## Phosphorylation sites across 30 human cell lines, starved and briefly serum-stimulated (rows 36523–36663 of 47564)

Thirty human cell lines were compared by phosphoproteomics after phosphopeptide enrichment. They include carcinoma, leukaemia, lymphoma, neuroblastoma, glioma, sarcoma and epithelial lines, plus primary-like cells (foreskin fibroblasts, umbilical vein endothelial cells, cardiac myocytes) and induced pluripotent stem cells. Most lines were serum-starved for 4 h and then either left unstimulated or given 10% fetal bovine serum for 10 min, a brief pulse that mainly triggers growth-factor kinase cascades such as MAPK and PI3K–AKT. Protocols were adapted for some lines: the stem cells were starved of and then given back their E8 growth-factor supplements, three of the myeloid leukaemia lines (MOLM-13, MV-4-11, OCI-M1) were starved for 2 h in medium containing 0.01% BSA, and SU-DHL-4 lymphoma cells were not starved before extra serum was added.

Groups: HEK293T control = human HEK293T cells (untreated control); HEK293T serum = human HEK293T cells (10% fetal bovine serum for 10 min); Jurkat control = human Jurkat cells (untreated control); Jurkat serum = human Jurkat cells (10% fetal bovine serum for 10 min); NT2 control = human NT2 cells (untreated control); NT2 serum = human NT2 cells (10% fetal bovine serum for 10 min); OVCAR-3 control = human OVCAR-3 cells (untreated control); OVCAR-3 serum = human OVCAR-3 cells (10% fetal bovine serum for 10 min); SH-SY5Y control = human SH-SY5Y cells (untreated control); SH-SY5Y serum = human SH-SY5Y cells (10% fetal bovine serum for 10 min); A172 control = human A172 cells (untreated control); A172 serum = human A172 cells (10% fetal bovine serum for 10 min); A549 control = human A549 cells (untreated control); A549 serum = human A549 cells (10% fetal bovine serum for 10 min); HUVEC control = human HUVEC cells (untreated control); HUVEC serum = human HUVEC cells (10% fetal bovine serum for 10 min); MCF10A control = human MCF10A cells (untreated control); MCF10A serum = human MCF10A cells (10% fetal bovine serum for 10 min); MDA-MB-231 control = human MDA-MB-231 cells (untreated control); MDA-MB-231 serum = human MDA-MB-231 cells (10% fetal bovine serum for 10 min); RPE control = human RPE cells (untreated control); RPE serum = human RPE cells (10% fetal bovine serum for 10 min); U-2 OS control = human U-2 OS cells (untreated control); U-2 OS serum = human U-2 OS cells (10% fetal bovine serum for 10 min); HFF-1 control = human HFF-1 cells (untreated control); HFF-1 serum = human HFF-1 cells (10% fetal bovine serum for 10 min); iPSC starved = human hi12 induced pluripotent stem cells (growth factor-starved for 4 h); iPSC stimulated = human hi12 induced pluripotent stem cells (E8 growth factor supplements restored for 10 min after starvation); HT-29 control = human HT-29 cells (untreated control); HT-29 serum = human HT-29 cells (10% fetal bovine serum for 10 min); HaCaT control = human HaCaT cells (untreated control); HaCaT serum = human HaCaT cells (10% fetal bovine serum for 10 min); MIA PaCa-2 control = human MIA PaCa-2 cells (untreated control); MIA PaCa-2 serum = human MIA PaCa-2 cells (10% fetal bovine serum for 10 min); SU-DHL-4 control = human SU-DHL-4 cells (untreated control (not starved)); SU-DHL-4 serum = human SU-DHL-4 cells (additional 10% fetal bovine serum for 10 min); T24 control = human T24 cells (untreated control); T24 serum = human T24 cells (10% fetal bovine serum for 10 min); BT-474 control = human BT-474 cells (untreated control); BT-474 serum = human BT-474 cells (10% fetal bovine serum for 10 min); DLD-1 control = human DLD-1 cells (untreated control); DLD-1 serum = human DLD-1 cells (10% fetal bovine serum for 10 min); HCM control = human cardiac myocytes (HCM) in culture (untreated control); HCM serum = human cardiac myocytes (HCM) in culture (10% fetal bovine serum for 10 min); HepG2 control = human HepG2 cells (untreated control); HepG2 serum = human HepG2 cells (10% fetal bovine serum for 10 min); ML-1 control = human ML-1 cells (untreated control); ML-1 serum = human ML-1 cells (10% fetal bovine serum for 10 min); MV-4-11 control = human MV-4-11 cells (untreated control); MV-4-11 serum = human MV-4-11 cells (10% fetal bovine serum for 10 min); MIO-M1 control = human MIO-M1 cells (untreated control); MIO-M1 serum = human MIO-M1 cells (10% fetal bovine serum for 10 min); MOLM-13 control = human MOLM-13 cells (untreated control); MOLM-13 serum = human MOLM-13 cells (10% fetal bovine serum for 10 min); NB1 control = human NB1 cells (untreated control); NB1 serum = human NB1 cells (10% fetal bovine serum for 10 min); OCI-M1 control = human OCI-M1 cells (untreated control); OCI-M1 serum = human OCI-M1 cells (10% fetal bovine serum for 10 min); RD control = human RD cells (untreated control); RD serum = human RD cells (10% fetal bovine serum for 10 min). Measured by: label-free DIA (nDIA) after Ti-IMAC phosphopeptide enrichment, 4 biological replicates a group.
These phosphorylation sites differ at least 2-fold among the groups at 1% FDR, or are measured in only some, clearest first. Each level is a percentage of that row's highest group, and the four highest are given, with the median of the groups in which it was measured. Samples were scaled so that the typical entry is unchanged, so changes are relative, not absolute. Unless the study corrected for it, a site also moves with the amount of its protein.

HELZ S248 (Probable helicase with zinc finger domain) [P42694]; OCI-M1 serum (100), MOLM-13 serum (56), MOLM-13 control (39), OCI-M1 control (34), median of 10 (18)
CRACDL T772 (CRACD-like protein) [Q6NV74]; BT-474 control (100), BT-474 serum (2)
RAI14 S263 (Ankycorbin) [Q9P0K7]; ML-1 control (100), ML-1 serum (85), OVCAR-3 control (74), OVCAR-3 serum (72), median of 22 (20)
CDK12 S400 (Cyclin-dependent kinase 12) [Q9NYV4]; BT-474 serum (100), RD control (14), BT-474 control (14), RD serum (1)
CAMSAP1 S792 (Calmodulin-regulated spectrin-associated protein 1) [Q5T5Y3]; Jurkat serum (100), Jurkat control (2)
ASAP1 S16 (Arf-GAP with SH3 domain, ANK repeat and PH domain-containing protein 1) [Q9ULH1]; ML-1 control (100), HepG2 control (32), HepG2 serum (26), ML-1 serum (3)
NEK3 S14 (Serine/threonine-protein kinase Nek3) [P51956]; HepG2 serum (100), SU-DHL-4 control (98), HepG2 control (94), SU-DHL-4 serum (59), median of 12 (34)
CAMKK2 S129 (Calcium/calmodulin-dependent protein kinase kinase 2) [Q96RR4]; MOLM-13 control (100), MOLM-13 serum (60), HCM control (58), MV-4-11 serum (44), median of 10 (30)
ARHGEF11 S216 (Rho guanine nucleotide exchange factor 11) [O15085]; MCF10A serum (100), NB1 control (66), U-2 OS serum (59), T24 serum (59), median of 16 (23)
SYTL4 S287 (Synaptotagmin-like protein 4) [Q96C24]; ML-1 serum (100), ML-1 control (82), MIA PaCa-2 control (50), MIA PaCa-2 serum (21), median of 8 (12)
MICAL3 S1367 ([F-actin]-monooxygenase MICAL3) [Q7RTP6]; OVCAR-3 serum (100), OVCAR-3 control (89), U-2 OS control (72), U-2 OS serum (65), median of 22 (36)
PLEC Y4668 (Plectin) [Q15149]; A549 serum (100), ML-1 control (64), NB1 serum (16), T24 control (16), median of 12 (11)
PLXNA2 Y1605 (Plexin-A2) [O75051]; NB1 control (100), NB1 serum (36), SH-SY5Y control (24), MCF10A control (11), median of 6 (11)
TMEM134 S53 (Transmembrane protein 134) [Q9H6X4]; OVCAR-3 control (100), OVCAR-3 serum (66), HaCaT control (65), HaCaT serum (39), median of 28 (18)
PHF3 S1063 (PHD finger protein 3) [Q92576]; iPSC stimulated (100), SU-DHL-4 serum (96), SH-SY5Y control (68), SU-DHL-4 control (61), median of 24 (31)
IFT122 S1155 (Intraflagellar transport protein 122 homolog) [Q9HBG6]; HCM serum (100), RPE serum (89), HCM control (48), MIO-M1 serum (37), median of 14 (12)
FAM171A2 S524 (Protein FAM171A2) [A8MVW0]; HEK293T control (100), NT2 control (76), SH-SY5Y control (75), HepG2 control (55), median of 22 (23)
TTBK2 S428 (Tau-tubulin kinase 2) [Q6IQ55]; NB1 control (100), NB1 serum (98), SH-SY5Y serum (45), T24 control (37), median of 8 (34)
DNAJC2 S617 (DnaJ homolog subfamily C member 2) [Q99543]; MIA PaCa-2 control (100), T24 control (93), iPSC starved (86), DLD-1 control (80), median of 28 (36)
NCOA4 S171 (Nuclear receptor coactivator 4) [Q13772]; HCM serum (100), HCM control (92), DLD-1 control (22), DLD-1 serum (1)
MPP1 T188 (55 kDa erythrocyte membrane protein) [Q00013]; OCI-M1 control (100), OCI-M1 serum (75), MOLM-13 serum (28), MOLM-13 control (1)
TPD52L1 S131 (Tumor protein D53) [Q16890]; ML-1 control (100), ML-1 serum (33), MIO-M1 control (15), MIO-M1 serum (13), median of 6 (13)
TGIF2LX S13 (Homeobox protein TGIF2LX) [Q8IUE1]; SH-SY5Y serum (100), SH-SY5Y control (87), T24 serum (46), T24 control (6)
TOM1 Y386 (Target of Myb1 membrane trafficking protein) [O60784]; MCF10A serum (100), MCF10A control (3)
PAPSS1 S14 (Bifunctional 3'-phosphoadenosine 5'-phosphosulfate synthase 1) [O43252]; DLD-1 serum (100), RD serum (84), HCM serum (58), HCM control (58), median of 20 (27)
SORBS1 T237 (Sorbin and SH3 domain-containing protein 1) [Q9BX66]; iPSC starved (100), iPSC stimulated (38), T24 control (26), T24 serum (2)
PTGER4 S400 (Prostaglandin E2 receptor EP4 subtype) [P35408]; HUVEC control (100), HUVEC serum (55), MDA-MB-231 control (38), RPE control (23), median of 12 (12)
AAK1 T354 (AP2-associated protein kinase 1) [Q2M2I8]; HCM serum (100), HFF-1 serum (60), HCM control (58), HFF-1 control (40), median of 14 (22)
SSH3 S609 (Protein phosphatase Slingshot homolog 3) [Q8TE77]; HT-29 control (100), BT-474 control (42), HT-29 serum (19), HFF-1 control (12), median of 6 (12)
TTC3 S1927 (E3 ubiquitin-protein ligase TTC3) [P53804]; OVCAR-3 control (100), RD control (98), OVCAR-3 serum (88), MIO-M1 serum (44), median of 10 (34)
AFF2 S639 (AF4/FMR2 family member 2) [P51816]; SU-DHL-4 serum (100), SU-DHL-4 control (8), Jurkat control (7), Jurkat serum (3)
PCBP1 S322 (Poly(rC)-binding protein 1) [Q15365]; MOLM-13 serum (100), MV-4-11 control (91), MV-4-11 serum (87), ML-1 control (78), median of 14 (55)
CCSER2 S619 (Serine-rich coiled-coil domain-containing protein 2) [Q9H7U1]; A549 control (100), A549 serum (1)
MAP4K4 S801 (Mitogen-activated protein kinase kinase kinase kinase 4) [O95819]; HCM serum (100), MV-4-11 control (14), MV-4-11 serum (5), HCM control (2)
FARP1 S408 (FERM, ARHGEF and pleckstrin domain-containing protein 1) [Q9Y4F1]; HFF-1 control (100), HepG2 serum (66), HepG2 control (64), HFF-1 serum (61), median of 10 (23)
EPN3 S163 (Epsin-3) [Q9H201]; BT-474 control (100), BT-474 serum (77), HaCaT control (24), MCF10A serum (23), median of 8 (13)
N4BP2 S750 (NEDD4-binding protein 2) [Q86UW6]; HaCaT control (100), HaCaT serum (2)
NECAB3 S204 (N-terminal EF-hand calcium-binding protein 3) [Q96P71]; ML-1 control (100), ML-1 serum (4)
CEP170 S1205 (Centrosomal protein of 170 kDa) [Q5SW79]; SH-SY5Y control (100), HEK293T control (85), MIA PaCa-2 control (60), T24 serum (49), median of 10 (16)
CCNF S754 (Cyclin-F) [P41002]; MV-4-11 control (100), MV-4-11 serum (74), Jurkat control (54), MOLM-13 control (24), median of 8 (24)
STIM2 S346 (Stromal interaction molecule 2) [Q9P246]; Jurkat serum (100), Jurkat control (82), SU-DHL-4 control (50), SU-DHL-4 serum (46), median of 10 (32)
ARB2A S216 (Cotranscriptional regulator ARB2A) [Q8WUF8]; Jurkat serum (100), HEK293T control (54), HEK293T serum (31), Jurkat control (3)
YTHDC1 S119 (YTH domain-containing protein 1) [Q96MU7]; U-2 OS serum (100), MCF10A serum (73), MIO-M1 serum (41), HCM serum (35), median of 8 (28)
R3HCC1L S42 (Coiled-coil domain-containing protein R3HCC1L) [Q7Z5L2]; OVCAR-3 serum (100), OVCAR-3 control (48), T24 serum (25), HEK293T control (16), median of 10 (8)
LEMD2 S138 (LEM domain-containing protein 2) [Q8NC56]; Jurkat control (100), Jurkat serum (24), OVCAR-3 control (17), OVCAR-3 serum (12), median of 6 (12)
DVL2 S143 (Segment polarity protein dishevelled homolog DVL-2) [O14641]; ML-1 control (100), ML-1 serum (2)
OGFR T61 (Opioid growth factor receptor) [Q9NZT2]; Jurkat serum (100), Jurkat control (1)
ARHGAP5 Y1109 (Rho GTPase-activating protein 5) [Q13017]; MCF10A serum (100), BT-474 control (77), MCF10A control (37), BT-474 serum (28), median of 10 (13)
PPP1R21 S93 (Protein phosphatase 1 regulatory subunit 21) [Q6ZMI0]; T24 control (100), T24 serum (76), OVCAR-3 serum (38), OVCAR-3 control (1)
PDHA2 Y287 (Pyruvate dehydrogenase E1 component subunit alpha, testis-specific form, mitochondrial) [P29803]; HFF-1 serum (100), HFF-1 control (91), SU-DHL-4 control (87), SU-DHL-4 serum (77), median of 14 (55)
CHAF1B S409 (Chromatin assembly factor 1 subunit B) [Q13112]; Jurkat control (100), Jurkat serum (96), HEK293T serum (80), HEK293T control (74), median of 16 (40)
ANKS6 S699 (Ankyrin repeat and SAM domain-containing protein 6) [Q68DC2]; RPE control (100), HFF-1 serum (89), HEK293T control (57), HEK293T serum (56), median of 16 (16)
USP6NL S798 (USP6 N-terminal-like protein) [Q92738]; U-2 OS serum (100), U-2 OS control (2)
AKNA S411 (Microtubule organization protein AKNA) [Q7Z591]; SU-DHL-4 control (100), SU-DHL-4 serum (92), Jurkat serum (76), Jurkat control (64), median of 6 (64)
TRAK1 T486 (Trafficking kinesin-binding protein 1) [Q9UPV9]; HFF-1 serum (100), NB1 serum (55), NB1 control (40), HFF-1 control (37), median of 8 (18)
CAMSAP2 T988 (Calmodulin-regulated spectrin-associated protein 2) [Q08AD1]; T24 control (100), T24 serum (82), MIA PaCa-2 control (4), MIA PaCa-2 serum (2)
CCDC88B S600 (Coiled-coil domain-containing protein 88B) [A6NC98]; MV-4-11 serum (100), MV-4-11 control (68), Jurkat control (24), MOLM-13 control (17), median of 6 (17)
COIL S447 (Coilin) [P38432]; OCI-M1 control (100), OVCAR-3 serum (86), iPSC stimulated (80), OVCAR-3 control (55), median of 12 (44)
PDE3B S295 (cGMP-inhibited 3',5'-cyclic phosphodiesterase 3B) [Q13370]; MV-4-11 control (100), MV-4-11 serum (97), MOLM-13 control (85), MOLM-13 serum (66), median of 8 (51)
CALCRL S409 (Calcitonin gene-related peptide type 1 receptor) [Q16602]; HUVEC serum (100), HUVEC control (71), HCM control (13), HCM serum (13)
CCDC93 S232 (Coiled-coil domain-containing protein 93) [Q567U6]; HCM serum (100), HCM control (54), MIO-M1 serum (11), MIO-M1 control (<1)
SKA3 S318 (Spindle and kinetochore-associated protein 3) [Q8IX90]; Jurkat control (100), SU-DHL-4 serum (42), SU-DHL-4 control (33), Jurkat serum (3)
PEAK1 S837 (Inactive tyrosine-protein kinase PEAK1) [Q9H792]; NB1 control (100), HEK293T control (42), NB1 serum (3), HEK293T serum (1)
WASHC2A S688 (WASH complex subunit 2A) [Q641Q2]; MCF10A serum (100), HFF-1 serum (96), HUVEC control (69), DLD-1 control (68), median of 12 (43)
TCP1 S194 (T-complex protein 1 subunit alpha) [P17987]; HCM control (100), HCM serum (62), MIO-M1 control (36), MIO-M1 serum (32), median of 6 (32)
TLN1 S834 (Talin-1) [Q9Y490]; HUVEC control (100), HUVEC serum (81), RPE serum (22), RPE control (2)
PAX8 T279 (Paired box protein Pax-8) [Q06710]; OVCAR-3 control (100), OVCAR-3 serum (97), ML-1 serum (43), T24 control (33), median of 6 (33)
WDR12 S362 (Ribosome biogenesis protein WDR12) [Q9GZL7]; OCI-M1 control (100), HepG2 serum (98), HepG2 control (88), OCI-M1 serum (85), median of 14 (26)
RPS6KA2 S206 (Ribosomal protein S6 kinase alpha-2) [Q15349]; HepG2 serum (100), HepG2 control (97), ML-1 serum (60), ML-1 control (56), median of 6 (56)
NUP35 S296 (Nucleoporin NUP35) [Q8NFH5]; MOLM-13 control (100), MOLM-13 serum (93), MIO-M1 serum (43), MIO-M1 control (1)
TAF4 S648 (Transcription initiation factor TFIID subunit 4) [O00268]; SU-DHL-4 control (100), SU-DHL-4 serum (90), HEK293T control (23), DLD-1 control (21), median of 8 (15)
MAP1B S995 (Microtubule-associated protein 1B) [P46821]; A172 serum (100), A172 control (70), iPSC stimulated (32), HUVEC serum (30), median of 12 (12)
SCAPER Y648 (S phase cyclin A-associated protein in the endoplasmic reticulum) [Q9BY12]; iPSC stimulated (100), iPSC starved (2)
TP53BP1 S1086 (TP53-binding protein 1) [Q12888]; MIO-M1 serum (100), ML-1 control (88), ML-1 serum (80), MIO-M1 control (75), median of 10 (45)
CHAMP1 S331 (Chromosome alignment-maintaining phosphoprotein 1) [Q96JM3]; HEK293T control (100), NB1 control (94), HEK293T serum (84), BT-474 serum (73), median of 18 (32)
LARP4 S392 (La-related protein 4) [Q71RC2]; BT-474 control (100), U-2 OS control (89), BT-474 serum (73), HUVEC control (73), median of 10 (64)
ATF4 S58 (Cyclic AMP-dependent transcription factor ATF-4) [P18848]; HEK293T control (100), HEK293T serum (2)
FLNB S1442 (Filamin-B) [O75369]; HUVEC control (100), HUVEC serum (99), MDA-MB-231 serum (49), MDA-MB-231 control (40), median of 8 (28)
RAB8A Y5 (Ras-related protein Rab-8A) [P61006]; SH-SY5Y control (100), HUVEC serum (98), SH-SY5Y serum (94), NT2 control (54), median of 14 (31)
RPS28 S41 (Small ribosomal subunit protein eS28) [P62857]; Jurkat serum (100), Jurkat control (75), OCI-M1 control (66), OCI-M1 serum (15), median of 6 (15)
ZNF800 S286 (Zinc finger protein 800) [Q2TB10]; DLD-1 serum (100), DLD-1 control (97), SH-SY5Y control (9), SH-SY5Y serum (7)
GAB2 T363 (GRB2-associated-binding protein 2) [Q9UQC2]; A172 serum (100), A172 control (60), OVCAR-3 control (42), T24 control (6), median of 6 (6)
EPS15L1 Y74 (Epidermal growth factor receptor substrate 15-like 1) [Q9UBC2]; NB1 control (100), NB1 serum (66), MOLM-13 serum (11), SU-DHL-4 control (10), median of 8 (9)
SIK1B S644 [A0A0B4J2F2]; ML-1 control (100), MCF10A control (90), RPE control (76), MCF10A serum (38), median of 8 (12)
C1orf162 S140 (Transmembrane protein C1orf162) [Q8NEQ5]; MV-4-11 serum (100), MV-4-11 control (87), MOLM-13 serum (29), MOLM-13 control (29), median of 6 (29)
KRT4 S306 (Keratin, type II cytoskeletal 4) [P19013]; HaCaT control (100), HaCaT serum (93), OVCAR-3 serum (9), OVCAR-3 control (8)
WNK1 S15 (Serine/threonine-protein kinase WNK1) [Q9H4A3]; MIO-M1 serum (100), HFF-1 serum (16), HFF-1 control (9), MIO-M1 control (2)
SLCO4C1 S58 (Solute carrier organic anion transporter family member 4C1) [Q6ZQN7]; OCI-M1 serum (100), OCI-M1 control (95), iPSC stimulated (19), iPSC starved (17), median of 6 (17)
ABI3 S342 (ABI gene family member 3) [Q9P2A4]; SU-DHL-4 serum (100), SU-DHL-4 control (37), Jurkat serum (14), HUVEC control (10), median of 6 (10)
TGM1 T104 (Protein-glutamine gamma-glutamyltransferase K) [P22735]; MCF10A control (100), MCF10A serum (81), HaCaT serum (10), HaCaT control (4)
FGF2 S285 (Fibroblast growth factor 2) [P09038]; HFF-1 control (100), HCM control (93), A172 control (65), ML-1 control (49), median of 10 (41)
RUVBL2 T265 (RuvB-like 2) [Q9Y230]; OCI-M1 control (100), OCI-M1 serum (59), U-2 OS control (33), MOLM-13 serum (26), median of 10 (23)
ZFYVE26 S144 (Zinc finger FYVE domain-containing protein 26) [Q68DK2]; SU-DHL-4 serum (100), SU-DHL-4 control (89), HaCaT serum (56), MIA PaCa-2 serum (39), median of 20 (10)
RTTN S624 (Rotatin) [Q86VV8]; NB1 control (100), NB1 serum (2)
PITPNM2 S321 (Membrane-associated phosphatidylinositol transfer protein 2) [Q9BZ72]; T24 serum (100), NT2 control (83), NT2 serum (54), T24 control (53), median of 8 (23)
SAP18 S119 (Histone deacetylase complex subunit SAP18) [O00422]; SU-DHL-4 serum (100), SU-DHL-4 control (61), MV-4-11 serum (27), OCI-M1 control (22), median of 8 (16)
BBX S822 (HMG box transcription factor BBX) [Q8WY36]; OVCAR-3 control (100), OVCAR-3 serum (49), U-2 OS control (43), T24 control (42), median of 18 (26)
NHSL1 S1399 (NHS-like protein 1) [Q5SYE7]; HaCaT control (100), DLD-1 control (21), DLD-1 serum (7), HaCaT serum (3)
EIF4ENIF1 S120 (Eukaryotic translation initiation factor 4E transporter) [Q9NRA8]; HEK293T control (100), SU-DHL-4 control (81), OVCAR-3 control (54), OVCAR-3 serum (49), median of 14 (32)
DPH2 S225 (2-(3-amino-3-carboxypropyl)histidine synthase subunit 2) [Q9BQC3]; MOLM-13 serum (100), SH-SY5Y control (83), Jurkat serum (82), iPSC stimulated (80), median of 16 (32)
HUWE1 S3447 (E3 ubiquitin-protein ligase HUWE1) [Q7Z6Z7]; SU-DHL-4 control (100), SU-DHL-4 serum (69), MOLM-13 control (7), MOLM-13 serum (4)
AKAP12 S885 (A-kinase anchor protein 12) [Q02952]; A172 serum (100), A172 control (89), HUVEC control (79), HUVEC serum (69), median of 14 (29)
TRUB1 T119 (Pseudouridylate synthase TRUB1) [Q8WWH5]; ML-1 serum (100), ML-1 control (79), SU-DHL-4 control (68), NB1 serum (65), median of 10 (25)
SCUBE1 S577 (Signal peptide, CUB and EGF-like domain-containing protein 1) [Q8IWY4]; RD control (100), RD serum (93), MV-4-11 serum (36), MV-4-11 control (31), median of 12 (26)
SORBS1 S465 (Sorbin and SH3 domain-containing protein 1) [Q9BX66]; T24 serum (100), T24 control (41), HEK293T control (39), NT2 control (32), median of 16 (19)
STIL S1111 (SCL-interrupting locus protein) [Q15468]; Jurkat control (100), Jurkat serum (92), T24 serum (79), T24 control (68), median of 12 (28)
PLXNB2 Y1621 (Plexin-B2) [O15031]; MV-4-11 serum (100), MOLM-13 control (45), MOLM-13 serum (38), MV-4-11 control (33), median of 6 (33)
PKN3 T523 (Serine/threonine-protein kinase N3) [Q6P5Z2]; SH-SY5Y serum (100), DLD-1 control (36), U-2 OS serum (34), OVCAR-3 control (21), median of 8 (11)
LAD1 T19 (Ladinin-1) [O00515]; HaCaT control (100), HaCaT serum (87), OVCAR-3 serum (11), OVCAR-3 control (10), median of 6 (10)
SOX9 T240 (Transcription factor SOX-9) [P48436]; DLD-1 serum (100), DLD-1 control (51), NB1 serum (36), NB1 control (28), median of 6 (28)
MOGS T248 (Mannosyl-oligosaccharide glucosidase) [Q13724]; MOLM-13 serum (100), MOLM-13 control (92), OCI-M1 control (13), OCI-M1 serum (1)
ETV6 S165 (Transcription factor ETV6) [P41212]; MOLM-13 control (100), MOLM-13 serum (78), T24 serum (71), MV-4-11 serum (65), median of 16 (25)
APC S2803 (Adenomatous polyposis coli protein) [P25054]; SU-DHL-4 control (100), MCF10A control (67), U-2 OS serum (36), HEK293T control (32), median of 10 (27)
NCAPD2 S20 (Condensin complex subunit 1) [Q15021]; U-2 OS control (100), OVCAR-3 control (81), NT2 control (69), MDA-MB-231 control (47), median of 16 (25)
SIPA1L1 T9 (Signal-induced proliferation-associated 1-like protein 1) [O43166]; T24 control (100), T24 serum (47), OVCAR-3 serum (11), OVCAR-3 control (2)
NSD2 S172 (Histone-lysine N-methyltransferase NSD2) [O96028]; SU-DHL-4 control (100), SU-DHL-4 serum (99), BT-474 control (17), BT-474 serum (9)
IRS1 S449 (Insulin receptor substrate 1) [P35568]; U-2 OS control (100), U-2 OS serum (49), DLD-1 control (33), DLD-1 serum (23), median of 6 (23)
SCAPER S298 (S phase cyclin A-associated protein in the endoplasmic reticulum) [Q9BY12]; Jurkat serum (100), Jurkat control (89), NB1 control (51), HepG2 control (48), median of 20 (30)
ABRAXAS2 S272 (BRISC complex subunit Abraxas 2) [Q15018]; MCF10A serum (100), ML-1 serum (90), MCF10A control (39), DLD-1 serum (8), median of 6 (8)
UBXN6 S315 (UBX domain-containing protein 6) [Q9BZV1]; HCM control (100), HCM serum (57), HFF-1 serum (56), HFF-1 control (52), median of 24 (8)
SKIL S26 (Ski-like protein) [P12757]; HT-29 serum (100), NT2 control (77), HT-29 control (70), NT2 serum (67), median of 16 (15)
SAMSN1 Y104 (SAM domain-containing protein SAMSN-1) [Q9NSI8]; OCI-M1 serum (100), OCI-M1 control (85), Jurkat serum (8), HUVEC serum (7), median of 6 (7)
MKI67 T2402 (Proliferation marker protein Ki-67) [P46013]; HaCaT serum (100), HaCaT control (58), OVCAR-3 control (53), T24 serum (42), median of 14 (20)
NEK6 S37 (Serine/threonine-protein kinase Nek6) [Q9HC98]; BT-474 serum (100), MOLM-13 serum (93), MOLM-13 control (53), BT-474 control (32), median of 6 (32)
RGPD4 S1481 (RanBP2-like and GRIP domain-containing protein 4) [Q7Z3J3]; A549 serum (100), NT2 serum (69), NT2 control (44), MOLM-13 control (44), median of 6 (44)
PMPCB T49 (Mitochondrial-processing peptidase subunit beta) [O75439]; iPSC stimulated (100), MDA-MB-231 serum (53), iPSC starved (37), MDA-MB-231 control (3)
NCBP1 T27 (Nuclear cap-binding protein subunit 1) [Q09161]; RD serum (100), RD control (75), MIO-M1 serum (67), MIO-M1 control (12)
HMX2 S110 (Homeobox protein HMX2) [A2RU54]; MV-4-11 control (100), MV-4-11 serum (46), MOLM-13 control (26), OCI-M1 control (10), median of 6 (10)
VPS35L S265 (VPS35 endosomal protein-sorting factor-like) [Q7Z3J2]; A172 control (100), A172 serum (99), Jurkat serum (61), Jurkat control (60), median of 22 (28)
TTLL4 Y1145 (Tubulin monoglutamylase TTLL4) [Q14679]; iPSC starved (100), Jurkat control (30), RD serum (27), OCI-M1 serum (24), median of 12 (16)
FAM136A S19 (Protein FAM136A) [Q96C01]; NT2 serum (100), NT2 control (91), OVCAR-3 control (4), OVCAR-3 serum (4)
CAMK2G S381 (Calcium/calmodulin-dependent protein kinase type II subunit gamma) [Q13555]; T24 serum (100), T24 control (3)
KIAA1614 S964 (Uncharacterized protein KIAA1614) [Q5VZ46]; HFF-1 serum (100), HCM serum (73), HFF-1 control (63), HCM control (47), median of 8 (44)
CT45A6 S103 (Cancer/testis antigen family 45 member A6) [P0DMU7]; MOLM-13 serum (100), MOLM-13 control (100), U-2 OS control (11), U-2 OS serum (4)
KCMF1 S191 (E3 ubiquitin-protein ligase KCMF1) [Q9P0J7]; MIO-M1 serum (100), MIO-M1 control (3)
BCL6B S160 (B-cell CLL/lymphoma 6 member B protein) [Q8N143]; HUVEC control (100), HUVEC serum (77), OCI-M1 serum (61), OCI-M1 control (60), median of 6 (60)
CTDSPL2 S146 (CTD small phosphatase-like protein 2) [Q05D32]; HaCaT control (100), U-2 OS serum (92), HaCaT serum (88), iPSC starved (80), median of 28 (34)
SIPA1 T878 (Signal-induced proliferation-associated protein 1) [Q96FS4]; HepG2 control (100), HUVEC serum (58), HUVEC control (40), NB1 serum (29), median of 18 (11)
BOD1L1 S2124 (Biorientation of chromosomes in cell division protein 1-like 1) [Q8NFC6]; MCF10A serum (100), MIA PaCa-2 control (36), BT-474 control (23), MIA PaCa-2 serum (21), median of 8 (20)
SIPA1L1 S1650 (Signal-induced proliferation-associated 1-like protein 1) [O43166]; U-2 OS serum (100), U-2 OS control (53), OVCAR-3 serum (46), OVCAR-3 control (3)
SRRM2 S1972 (Serine/arginine repetitive matrix protein 2) [Q9UQ35]; HaCaT control (100), SU-DHL-4 serum (82), MIA PaCa-2 serum (72), HEK293T control (71), median of 20 (36)